== Polar metabolites in cell pellets of axenic Phaeodactylum tricornutum cultures across growth stages (HILIC positive mode) ==

The diatom Phaeodactylum tricornutum was grown axenically, and whole cell pellets were collected 0, 3, 6, 9 and 12 days after inoculation. The pellets were freeze-dried and ground, and the metabolites were extracted by solid-phase extraction and matched to authentic standards. These samples show what the cells contain, alongside what they release into the medium.

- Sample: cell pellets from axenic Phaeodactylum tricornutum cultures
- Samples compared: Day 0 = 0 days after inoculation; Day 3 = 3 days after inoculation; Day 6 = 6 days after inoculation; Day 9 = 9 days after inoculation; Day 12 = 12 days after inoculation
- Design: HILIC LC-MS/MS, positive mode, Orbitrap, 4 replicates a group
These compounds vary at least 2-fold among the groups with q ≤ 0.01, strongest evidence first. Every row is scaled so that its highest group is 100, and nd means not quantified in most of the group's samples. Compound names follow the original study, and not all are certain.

- Thiamine; Day 0 = <1, Day 3 = <1, Day 6 = 11, Day 9 = 83, Day 12 = 100
- 5'-Methylthioadenosine; Day 0 = <1, Day 3 = 2, Day 6 = 100, Day 9 = 78, Day 12 = 51
- Cytosine; Day 0 = 1, Day 3 = 11, Day 6 = 65, Day 9 = 100, Day 12 = 44
- Riboflavin; Day 0 = 1, Day 3 = 3, Day 6 = 43, Day 9 = 72, Day 12 = 100
- Adenosine; Day 0 = <1, Day 3 = 2, Day 6 = 6, Day 9 = 93, Day 12 = 100
- Guanine; Day 0 = <1, Day 3 = <1, Day 6 = 11, Day 9 = 100, Day 12 = 59
- NAD+; Day 0 = <1, Day 3 = 1, Day 6 = 50, Day 9 = 67, Day 12 = 100
- Trigonelline; Day 0 = <1, Day 3 = <1, Day 6 = 5, Day 9 = 11, Day 12 = 100
- Choline; Day 0 = <1, Day 3 = <1, Day 6 = 3, Day 9 = 66, Day 12 = 100
- Carnitine; Day 0 = <1, Day 3 = 1, Day 6 = 5, Day 9 = 100, Day 12 = 58
- Biotin; Day 0 = 2, Day 3 = 13, Day 6 = 100, Day 9 = 16, Day 12 = 4
- Betaine; Day 0 = 1, Day 3 = 2, Day 6 = 6, Day 9 = 11, Day 12 = 100
- 4-Methoxyphenylacetic acid; Day 0 = 6, Day 3 = 6, Day 6 = 7, Day 9 = 26, Day 12 = 100
- Nicotinamide; Day 0 = 13, Day 3 = 11, Day 6 = 47, Day 9 = 100, Day 12 = 83
- Indole-3-acetaldehyde; Day 0 = 33, Day 3 = 47, Day 6 = 86, Day 9 = 93, Day 12 = 100

Whole pellets were taken from cultures that were still growing, so rising levels partly reflect the increasing number of cells. Late in the time course, the nitrogen-containing osmolytes betaine and trigonelline and the betaine precursor choline climb steeply, as do thiamine, NAD+ and riboflavin. Biotin and 5'-methylthioadenosine are unusual because both peak at day 6 and then decline.